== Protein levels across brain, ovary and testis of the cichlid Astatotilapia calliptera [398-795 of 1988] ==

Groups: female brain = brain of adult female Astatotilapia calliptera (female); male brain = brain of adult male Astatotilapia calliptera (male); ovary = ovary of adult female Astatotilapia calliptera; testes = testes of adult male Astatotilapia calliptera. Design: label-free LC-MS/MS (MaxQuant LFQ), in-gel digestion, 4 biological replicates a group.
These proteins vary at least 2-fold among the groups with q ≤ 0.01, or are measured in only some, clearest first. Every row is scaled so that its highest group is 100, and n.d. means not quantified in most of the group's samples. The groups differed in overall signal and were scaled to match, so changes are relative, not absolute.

id	protein	female brain	male brain	ovary	testes
zgc:55262	calpain-1 catalytic subunit	3	14	100	48
ENSACLP00000027196.1	tropomyosin beta chain	n.d.	n.d.	100	8
tpp1	tripeptidyl peptidase 1	8	7	85	100
sucla2	succinate-CoA ligase ADP-formi	94	100	9	34
ATP6V0C	V-type proton ATPase 16 kDa p	100	88	n.d.	12
SYT2	synaptotagmin-2-like	100	87	10	n.d.
slc25a11	solute carrier famil	84	100	17	13
opa1	OPA1 mitochondrial dynamin lik	100	87	n.d.	17
ENSACLP00000009832.1	sex hormone binding globulin	14	100	99	81
uqcrh	ubiquinol-cytochrome c reductas	100	49	n.d.	14
hmgb2a	high mobility group protein B2-	14	9	8	100
ENSACLP00000014597.1	ictacalcin-like	4	8	100	n.d.
rtn3	reticulon-3-B-like	100	98	12	42
clta	clathrin light chain A	100	76	17	11
arvcfb	ARVCF delta catenin family mem	91	100	n.d.	11
tomm70a	translocase of outer mitocho	90	100	9	42
ENSACLP00000025302.1		77	100	n.d.	17
atp8a1	ATPase phospholipid transport	100	97	n.d.	7
si:dkey-191g9.5	rap1 GTPase-GDP diss	73	100	n.d.	9
pdxkb	pyridoxal kinase-like	92	100	n.d.	15
hk1	hexokinase 1	63	53	100	8
ap2a1	adaptor related protein complex	90	100	14	14
ENSACLP00000011000.1		9	9	100	10
TOM1L2	target of myb1 like 2 membrane	100	82	n.d.	14
cyp27a7	sterol 26-hydroxylase, mitoc	5	5	8	100
rpl35a	ribosomal protein L35a	13	33	83	100
bcap29	B cell receptor associated p	13	11	15	100
pygmb	glycogen phosphorylase, muscle for	100	71	9	13
dab2	DAB adaptor protein 2	n.d.	n.d.	100	7
aldob	fructose-bisphosphate aldolase	6	8	100	43
lsm6	LSM6 homolog, U6 small nuclear R	11	6	33	100
psap	prosaposin	18	8	26	100
armc4	armadillo repeat containing 4	n.d.	3	n.d.	100
ENSACLP00000018016.1	complement factor D-like	9	15	100	19
pabpc1b	polyadenylate-binding prote	n.d.	4	n.d.	100
ap2s1	adaptor related protein compl	100	78	26	16
ENSACLP00000040499.1	cytochrome c	100	78	11	57
gale	UDP-galactose-4-epimerase	13	13	65	100
hnrnpd	heterogeneous nuclear ribonuc	100	78	n.d.	17
ppm1aa	protein phosphatase, Mg2+/Mn	100	77	11	36
nectin1b	nectin cell adhesion molecul	77	100	n.d.	10
ogt.1	O-linked N-acetylglucosamine (	79	100	n.d.	13
vat1	synaptic vesicle membrane protein	92	100	28	8
ENSACLP00000028502.1		n.d.	7	100	16
mccc1	methylcrotonoyl-CoA carboxyla	100	100	9	62
atp6v0d1	ATPase H+ transporting V0 subu	91	100	14	15
ENSACLP00000037671.1	high mobility group nucleosomal binding domain 3	84	100	n.d.	14
PIP4K2B	phosphatidylinositol-5-phosphat	96	100	n.d.	15
ppp3ccb	serine/threonine-protein phos	94	100	28	21
GABARAPL2	gamma-aminobutyric acid rec	100	92	n.d.	13
ubxn6	UBX domain protein 6	100	74	n.d.	10
ENSACLP00000032864.1	complement C3-like	9	9	100	11
cyb5a	cytochrome b5 type A (microsoma	18	13	51	100
vdac1	voltage dependent anion chann	100	85	11	18
gpd1c	glycerol-3-phosphate dehydroge	12	16	42	100
ENSACLP00000033058.1		9	9	100	10
dbn1	drebrin 1	91	100	14	13
ppp3ca	serine/threonine-protein pho	100	71	n.d.	4
mapk3	mitogen-activated protein kina	100	91	20	10
hspa4l	heat shock protein family A (	100	95	15	10
faah	fatty acid amide hydrolase	8	11	42	100
rpl10	60S ribosomal protein L10	6	21	71	100
plpbp	pyridoxal phosphate binding p	88	100	18	41
si:dkeyp-66d1.7	myeloid-associated dif	n.d.	n.d.	100	5
nt5dc3	5-nucleotidase domain-contai	100	96	n.d.	19
shmt1	serine hydroxymethyltransferase	n.d.	5	76	100
fuca2	alpha-L-fucosidase 2	7	4	57	100
ENSACLP00000035237.1	glycerol kinase-like	80	100	n.d.	10
gapdhs	glyceraldehyde-3-phosphate d	99	100	26	17
hspg2	heparan sulfate proteoglycan 2	n.d.	9	100	20
CKMT1A	creatine kinase U-type, mitoch	100	84	7	26
slc27a4	solute carrier family 27 mem	100	73	n.d.	15
aco2	aconitase 2	100	81	13	40
fam91a1	family with sequence similar	87	100	n.d.	15
APP	amyloid beta precursor protein	87	60	100	14
ENSACLP00000037414.1	complement factor H-like	13	10	100	19
marcksl1b	MARCKS-related protein-li	100	58	13	8
cnot1	CCR4-NOT transcription complex	19	27	7	100
NDUFS1	NADH-ubiquinone oxidoreducta	100	77	9	35
rpl28	ribosomal protein L28	15	26	80	100
ENSACLP00000030104.1		11	17	100	21
col12a1a	collagen, type XII, alpha 1a	n.d.	n.d.	100	4
pgm1	phosphoglucomutase 1	93	100	33	18
ENSACLP00000007338.1	aldehyde dehydrogenase 2 family member	70	69	8	100
ldha	L-lactate dehydrogenase A chain	100	76	100	14
ndufv1	NADH dehydrogenase	100	85	7	40
ero1b	endoplasmic reticulum oxidored	19	8	n.d.	100
ENSACLP00000006869.1		13	9	100	22
serpinf2b	serpin family F member 2	16	16	100	18
ENSACLP00000032929.1	alcohol dehydrogenase 1-like	n.d.	n.d.	100	8
hk2	hexokinase-2-like	8	n.d.	n.d.	100
ENSACLP00000009950.1	chromosome 15 C6orf58 homolog	10	11	100	17
tbl2	transducin beta like 2	n.d.	15	n.d.	100
apeh	acylamino-acid-releasing enzym	19	18	21	100
rpz5	uncharacterized LOC113032047	100	78	24	8
slc25a5	ADP/ATP translocase 2	100	100	12	26
mtap	methylthioadenosine phosphorylas	18	16	89	100
MYO1D	myosin ID	97	100	32	6
ATP6V1C1	ATPase H+ transporting V1 sub	89	100	n.d.	11
ENSACLP00000002367.1	NAD(P)H dehydrogenase	n.d.	n.d.	100	9
plcl1	phospholipase C like 1 (inacti	100	91	n.d.	10
znrd2	zinc ribbon domain containing	8	9	100	16
OGDH	2-oxoglutarate dehydrogenase, m	100	94	6	59
ppm1g	protein phosphatase, Mg2+/Mn2+	22	20	17	100
bub3	BUB3 mitotic checkpoint protein	20	8	n.d.	100
aak1b	AP2 associated kinase 1b	76	100	n.d.	10
ENSACLP00000036960.1		100	73	18	24
ENSACLP00000018469.1	prostaglandin reductase 1-like	12	n.d.	35	100
spaca4l	prostate stem cell antigen-l	n.d.	11	100	n.d.
rtraf	RNA transcription, translation	17	19	61	100
impdh2	inosine monophosphate dehydro	6	6	10	100
ENSACLP00000022982.1	14-3-3 protein epsilon-like	100	72	12	35
prmt5	protein arginine methyltransf	11	18	n.d.	100
nup93	nucleoporin 93	12	13	13	100
ENSACLP00000030980.1	elastase-1-like	n.d.	n.d.	100	4
calm1b	calmodulin	100	60	12	31
ENSACLP00000017439.1		n.d.	n.d.	100	11
tufm	Tu translation elongation factor	82	100	8	43
ENSACLP00000022838.1		14	11	46	100
si:dkey-74k8.3	si:dkey-74k8.3	8	11	46	100
sec24a	SEC24 homolog A, COPII coat c	13	24	n.d.	100
golga3	golgin A3	12	11	n.d.	100
c1r	complement component 1, r subco	6	7	100	7
acads	acyl-CoA dehydrogenase short chai	21	19	100	47
pdha1a	pyruvate dehydrogenase E1 co	100	90	11	32
MACF1	microtubule actin crosslinking	94	100	n.d.	5
rpl7	ribosomal protein L7	11	23	100	70
ilvbl	ilvB acetolactate synthase lik	17	25	n.d.	100
dnal1	dynein axonemal light chain 1	n.d.	13	n.d.	100
ENSACLP00000039038.1		16	28	100	26
mydgf	myeloid derived growth factor	25	17	80	100
gldc	glycine decarboxylase	6	8	100	30
sms	spermine synthase	21	18	47	100
cand2	cullin-associated and neddylatio	5	6	n.d.	100
aldocb	aldolase, fructose-bisphosph	100	98	36	20
anxa2b	annexin A2	8	10	100	46
ENSACLP00000009141.1		10	12	100	24
gba	glucosylceramidase beta	9	10	11	100
DYNC1I1	dynein cytoplasmic 1 interme	100	97	n.d.	10
ENSACLP00000026144.1	arylamine N-acetyltransferase, pineal gland isoz	n.d.	n.d.	100	16
manf	mesencephalic astrocyte derived ne	10	n.d.	100	85
si:ch211-195e19.1	N-acetyltransfera	13	18	n.d.	100
slc25a3b	solute carrier family 25 m	16	21	100	94
lancl2	LanC like 2	100	81	n.d.	20
c4b	complement 4B (Chido blood grou	6	n.d.	100	6
ENSACLP00000016344.1		41	36	100	19
ENSACLP00000029768.1	peptidylprolyl isomerase A	100	95	49	20
nt5dc1	5-nucleotidase domain contai	100	99	n.d.	19
ifi30	gamma-interferon-inducible ly	n.d.	10	100	50
uqcrc1	cytochrome b-c1 complex subuni	89	100	10	28
rhot2	ras homolog family member T2	8	n.d.	n.d.	100
pa2g4b	proliferation-associated 2G4	23	27	64	100
lama4	laminin subunit alpha 4	18	10	100	49
ankrd28b	serine/threonine-protein ph	11	38	n.d.	100
c7a	complement component C7-like	14	33	100	32
ifi35	interferon induced protein 35	13	21	78	100
ethe1	persulfide dioxygenase ETHE1,	91	100	14	54
mtx3	metaxin 3	100	83	46	15
zgc:77486	perilipin-3-like	16	15	100	37
stmn1a	stathmin-like	100	80	13	8
ubfd1	ubiquitin family domain containi	11	n.d.	n.d.	100
mlf2	myeloid leukemia factor 2	100	84	n.d.	14
ENSACLP00000009504.1	mucosal pentraxin-like	n.d.	n.d.	100	8
gnai2a	guanine nucleotide binding pro	100	95	43	15
appl2	adaptor protein, phosphotyrosi	100	88	28	9
slmapb	sarcolemmal membrane-associate	100	62	10	72
plxna4	plexin A4	80	100	11	n.d.
fis1	fission, mitochondrial 1	58	55	21	100
MFAP4	microfibril-associated glycoprot	13	14	100	9
SERPINA4	serpin family A member 4	14	27	100	24
ENSACLP00000018126.1	ectonucleotide pyrophosphatase/phosphodiesterase f	39	52	100	17
gpx1b	glutathione peroxidase 1b	16	28	100	63
rps26	ribosomal protein S26	16	30	100	77
bpnt1	3(2), 5-bisphosphate nucle	22	25	83	100
ENSACLP00000030460.1	complement factor B-like	15	16	100	14
gosr2	golgi SNAP receptor complex membe	n.d.	11	n.d.	100
vapal	VAMP associated protein A	28	23	n.d.	100
gmfb	glia maturation factor, beta	100	100	21	24
rpl6	ribosomal protein L6	11	22	100	80
samm50l	SAMM50 sorting and assembly m	88	100	15	48
itgb2	integrin beta-2-like	10	11	100	27
ENSACLP00000032839.1	hyaluronan binding protein 2	19	32	100	26
scamp3	secretory carrier membrane pr	90	100	n.d.	19
lman2	lectin, mannose binding 2	25	24	93	100
TKT	transketolase	69	91	100	6
tnpo2	transportin-2-like	15	19	29	100
ndufv2	NADH:ubiquinone oxidoreductas	100	84	19	39
EIF5AL1	eukaryotic translation initi	100	77	n.d.	18
tcn2	transcobalamin-2-like	n.d.	5	100	16
pdia6	protein disulfide isomerase fa	23	24	100	87
col4a6	collagen, type IV, alpha 6	n.d.	n.d.	100	11
smx5	LSM2 homolog, U6 small nuclear	15	14	45	100
mpc2	mitochondrial pyruvate carrier	100	78	28	15
ENSACLP00000003058.1		100	66	14	18
si:ch211-132g1.7	prostaglandin F2 re	100	61	n.d.	6
dcps	decapping enzyme, scavenger	81	51	18	100
cdk5	cyclin dependent kinase 5	100	93	19	25
tfa	transferrin	19	33	100	60
bpifcl	lipopolysaccharide-binding p	15	10	100	26
CNOT9	CCR4-NOT transcription comple	18	25	n.d.	100
sept5a	septin 5	82	100	n.d.	16
urod	uroporphyrinogen decarboxylase	17	15	100	48
coasy	Coenzyme A synthase	14	23	n.d.	100
gpx3	glutathione peroxidase 3	n.d.	44	100	16
pdk1	pyruvate dehydrogenase kinase	100	91	n.d.	24
crabp1a	cellular retinoic acid-bindin	79	100	10	6
mpc1	mitochondrial pyruvate carrier 1	79	100	n.d.	17
capn2b	calpain-2 catalytic subunit-like	15	15	100	52
gbf1	golgi brefeldin A resistant gua	8	11	n.d.	100
tes	testin LIM domain protein	19	22	58	100
ENSACLP00000038498.1		n.d.	n.d.	100	10
nipsnap2	nipsnap homolog 2	89	100	n.d.	23
ENSACLP00000014549.1	myosin, light chain 9b, regulatory	n.d.	9	100	75
pcmt	protein-L-isoaspartate (D-aspa	100	79	16	23
EML4	EMAP like 4	93	100	21	29
gnpda1	glucosamine-6-phosphate isome	12	11	100	41
limd2	LIM domain containing 2	n.d.	8	100	42
C8A	complement C8 alpha chain	12	16	100	16
f7i	coagulation factor VIIi	16	20	100	23
asmt	acetylserotonin O-methyltransf	n.d.	n.d.	100	12
ftr82	tripartite motif-containing prote	n.d.	6	100	60
pter	phosphotriesterase related	16	16	44	100
ENSACLP00000010549.1		20	32	100	32
PHB2	prohibitin-2-like	23	30	31	100
zgc:158423	solute carrier family 3 me	100	70	8	46
ppp2r1bb	serine/threonine-protein ph	100	100	13	42
rsu1	Ras suppressor protein 1	n.d.	9	97	100
uba2	ubiquitin-like modifier activating	21	26	23	100
fblim1	filamin binding LIM protein 1	n.d.	n.d.	100	13
b2m	beta-2-microglobulin	17	22	80	100
SEC61A1	protein transport protein Sec	23	18	100	43
ndufs6	NADH:ubiquinone oxidoreductas	100	94	23	33
gdap1l1	ganglioside induced differenti	100	95	14	n.d.
ankrd13d	ankyrin repeat domain 13D	91	100	n.d.	23
hectd1	HECT domain E3 ubiquitin prot	10	14	n.d.	100
sh3glb1a	endophilin-B1-like	17	20	n.d.	100
sdsl	serine dehydratase-like	36	39	19	100
adal	adenosine deaminase like	13	n.d.	n.d.	100
sdha	succinate dehydrogenase comple	100	99	16	54
rpl27	ribosomal protein L27	13	25	100	42
psme1	proteasome activator subunit 1	18	18	78	100
cox6a1	cytochrome c oxidase subunit 6A	100	90	n.d.	26
si:ch211-122f10.4	lysosomal protecti	15	n.d.	100	38
ENSACLP00000020263.1		10	11	21	100
krt8	keratin, type II cytoskeletal 8	22	20	59	100
uqcrc2b	cytochrome b-c1 complex subu	84	100	9	24
ENSACLP00000006866.1	uncharacterized LOC113033504	23	17	100	19
c8b	complement C8 beta chain	n.d.	22	100	18
atp5pd	ATP synthase subunit d, mitoc	100	71	22	41
atxn2	ataxin 2	n.d.	18	n.d.	100
add3a	gamma-adducin-like	100	83	15	12
eprs1	glutamyl-prolyl-tRNA synthetase	97	100	12	93
bcat2	branched-chain-amino-acid aminot	99	100	14	61
ndufb9	NADH:ubiquinone oxidoreductase	100	96	18	33
them6	protein THEM6-like	n.d.	n.d.	8	100
lsm8	LSM8 homolog, U6 small nuclear	24	19	19	100
aldh5a1	aldehyde dehydrogenase 5 fam	87	100	12	58
camkk1a	calcium/calmodulin dependent p	84	100	n.d.	19
rrbp1a	ribosome binding protein 1	7	11	100	66
rpl18	ribosomal protein L18	13	19	100	80
dhrs11a	dehydrogenase/reductase 11	100	95	n.d.	17
lsm4	LSM4 homolog, U6 small nuclear	15	11	32	100
ENSACLP00000018351.1	betaine-homocysteine methyltransferase	100	91	10	22
c9	complement C9	19	18	100	20
rpl34	ribosomal protein L34	20	20	100	72
igsf8	immunoglobulin superfamily member	100	88	n.d.	16
hgs	hepatocyte growth factor-regulat	88	100	20	85
epdr1	mammalian ependymin-related pro	91	100	n.d.	23
PLCB4	phospholipase C beta 4	85	100	n.d.	9
aplp2	amyloid beta precursor like pro	66	100	n.d.	24
ENSACLP00000022077.1	complement factor properdin	16	14	100	19
kras	KRAS proto-oncogene, GTPase	100	87	57	23
aqp12	aquaporin-12-like	n.d.	9	n.d.	100
prpsap2	phosphoribosyl pyrophosphate	38	42	22	100
capn1a	calpain-1 catalytic subunit-lik	100	98	12	19
ENSACLP00000034880.1	band 4.1-like protein 1	98	100	n.d.	18
lsm1	LSM1 homolog, mRNA degradation	6	n.d.	100	74
s100a10a	protein S100-A10-like	10	n.d.	100	9
gfpt1	glutamine--fructose-6-phospha	12	10	18	100
ak3	adenylate kinase 3	19	18	64	100
ptgr2	prostaglandin reductase 2	31	26	100	43
pdpk1b	3-phosphoinositide dependent p	100	92	n.d.	14
IMPA1	inositol monophosphatase 1-lik	40	32	19	100
eno1a	enolase 1	100	65	36	13
bckdk	branched chain keto acid dehyd	100	96	n.d.	21
pts	6-pyruvoyltetrahydropterin syntha	14	15	100	25
akt1	AKT serine/threonine kinase 1	20	22	100	63
mgst3a	microsomal glutathione S-tra	58	100	71	20
nomo	nodal modulator 1-like	28	24	67	100
ENSACLP00000030493.1		21	22	n.d.	100
kdm1a	lysine demethylase 1A	28	9	n.d.	100
ecm1b	extracellular matrix protein 1	n.d.	n.d.	100	12
igsf3	immunoglobulin superfamily me	93	100	14	n.d.
cul1b	cullin 1	39	37	18	100
ENSACLP00000039339.1	solute carrier family 25 member 24	20	n.d.	94	100
rpl13a	ribosomal protein L13a	14	15	100	54
faf2	Fas associated factor family mem	31	27	19	100
crk	adapter molecule crk-like	100	85	17	43
glrx	glutaredoxin	24	15	78	100
seh1l	SEH1-like (S. cerevisiae)	n.d.	19	n.d.	100
cox5aa	cytochrome c oxidase subunit 5	100	64	22	30
snrpb2	small nuclear ribonucleoprotein p	20	21	n.d.	100
cenps	retinoid-binding protein 7-like	n.d.	n.d.	100	22
ENSACLP00000019372.1	leukocyte elastase inhibitor-like	20	21	100	14
ENSACLP00000032373.1		16	17	100	15
PRPS1L1	ribose-phosphate pyrophospho	37	39	22	100
asah1b	N-acylsphingosine amidohydrol	18	17	100	36
si:ch211-107o10.3	retinol dehydrogen	25	20	48	100
mapk1	mitogen-activated protein kin	94	100	26	17
coro1cb	coronin, actin binding protei	94	100	n.d.	26
g3bp1	G3BP stress granule assembly f	26	34	28	100
dnm2b	dynamin-2-like	100	90	n.d.	23
map1b	microtubule associated protein	100	98	11	n.d.
ndufb3	NADH:ubiquinone oxidoreducta	100	94	26	42
dbt	dihydrolipoamide branched chain t	100	82	22	57
BRK1	BRICK1 subunit of SCAR/WAVE acti	100	59	n.d.	21
si:ch73-12o23.1	lysosomal alpha-gluco	24	23	100	80
oxct1a	3-oxoacid CoA-transferase 1	100	91	n.d.	25
pgpep1	pyroglutamyl-peptidase 1-lik	n.d.	n.d.	100	13
fabp3	fatty acid-binding protein, he	100	85	11	86
psme2	proteasome activator subunit 2	20	18	36	100
ENSACLP00000039872.1	hemopexin-like	16	100	84	87
kpnb3	importin 5	21	25	47	100
dhx15	DEAH-box helicase 15	18	26	27	100
bag2	BCL2 associated athanogene 2	n.d.	n.d.	100	18
galcb	galactosylceramidase b	21	24	29	100
ENSACLP00000000123.1	complement C1q-like protein 3	16	38	100	51
c6	complement component 6	25	26	100	17
lars1b	leucyl-tRNA synthetase 1	78	71	9	100
nudc	nuclear distribution C, dynein	68	59	21	100
rps2	ribosomal protein S2	20	33	100	92
usp10	ubiquitin specific peptidase 1	56	63	26	100
eef2b	eukaryotic translation elonga	100	84	23	37
cndp2	cytosolic non-specific dipepti	n.d.	n.d.	12	100
stx4	syntaxin-4-like	100	97	19	32
glsa	glutaminase kidney isoform, mi	95	100	n.d.	27
cad	CAD protein-like	23	42	13	100
rpl15	ribosomal protein L15	11	20	100	58
lrpap1	alpha-2-macroglobulin receptor-a	15	13	32	100
erp44	endoplasmic reticulum protein	37	30	95	100
ran	RAN, member RAS oncogene family	31	31	61	100
sec61b	SEC61 translocon beta subunit	26	24	49	100
sept10	septin 10	26	22	60	100
ndufs2	NADH:ubiquinone oxidoreductase c	100	92	n.d.	28
clip2	CAP-Gly domain containing lin	100	94	65	21
snx4	sorting nexin-4-like	26	13	100	64
pglyrp2	N-acetylmuramoyl-L-alanine am	14	17	100	18
itgb5	integrin subunit beta 5	98	100	n.d.	23
uqcrb	ubiquinol-cytochrome c reduct	100	67	19	30
myo6a	myosin VIa	78	100	n.d.	18
hsp90ab1	heat shock protein 90 alph	32	28	23	100
ppp2r2d	protein phosphatase 2 regul	93	100	n.d.	29
serbp1a	SERPINE1 mRNA binding protein	26	34	57	100
rpl13	ribosomal protein L13	20	27	77	100
ube2ia	ubiquitin conjugating enzyme E	26	30	38	100
serpinf2a	alpha-2-antiplasmin-like	n.d.	23	100	24
itih2	inter-alpha-trypsin inhibitor	n.d.	15	100	19
INF2	inverted formin, FH2 and WH2 do	46	100	n.d.	12
SERPINB1	leukocyte elastase inhib	18	19	100	42
hp	haptoglobin-like	n.d.	n.d.	100	14
rpl3	60S ribosomal protein L3	11	24	100	70
ENSACLP00000031188.1		40	44	22	100
galm	galactose mutarotase	27	22	100	76
ENSACLP00000011732.1	protein CutA homolog	31	25	27	100
vps51	VPS51 subunit of GARP complex	70	100	n.d.	19
rpl8	ribosomal protein L8	13	24	100	81
map2k4a	mitogen-activated protein kina	99	100	n.d.	23
COX5B	cytochrome c oxidase subunit 5	61	100	23	58
add3b	gamma-adducin-like	100	99	50	15
palm1b	paralemmin-1-like	100	63	19	n.d.
apoa2	apolipoprotein A-II	62	38	100	25
ddi2	DNA damage inducible 1 homolog 2	23	15	54	100
ENSACLP00000025401.1	S100 calcium binding protein A14	n.d.	16	100	30
mtch2	mitochondrial carrier 2	90	100	25	30
m6pr	mannose-6-phosphate receptor, c	24	15	100	51
tln2b	talin 2b	80	100	18	35
ppp1r7	protein phosphatase 1 regula	87	100	31	32
arf5	ADP-ribosylation factor 5-like	23	15	38	100
rpia	ribose 5-phosphate isomerase A	26	24	100	66
dus3l	dihydrouridine synthase 3 like	10	n.d.	n.d.	100
lypla2	lysophospholipase 2	89	100	47	30
ENSACLP00000022824.1	thiosulfate:glutathione sulfurtransferase-like	30	25	24	100
tsnax	translin-associated factor X	28	32	28	100
rars1	arginyl-tRNA synthetase 1	64	61	11	100
marcksl1a	MARCKS-related protein-like	100	39	73	18
ENSACLP00000035896.1		87	100	n.d.	24
anxa1a	annexin A1	22	23	100	23
cthl	cystathionine gamma-lyase	22	20	31	100
tcp11l1	t-complex 11 like 1	100	89	n.d.	29
mcama	cell surface glycoprotein MUC1	14	14	n.d.	100
tubg1	tubulin gamma 1	21	20	n.d.	100
sorbs2a	sorbin and SH3 domain contain	n.d.	15	n.d.	100
scgn	secretagogin-like	65	100	35	12
ero1a	endoplasmic reticulum oxidoreduct	12	18	77	100
ENSACLP00000039881.1	cystatin-B-like	37	39	100	25
gspt1l	eukaryotic peptide chain rele	18	28	33	100
ENSACLP00000011856.1	ras-related C3 botulinum toxin substrate 2	13	n.d.	100	22
gsr	glutathione-disulfide reductase	29	27	100	57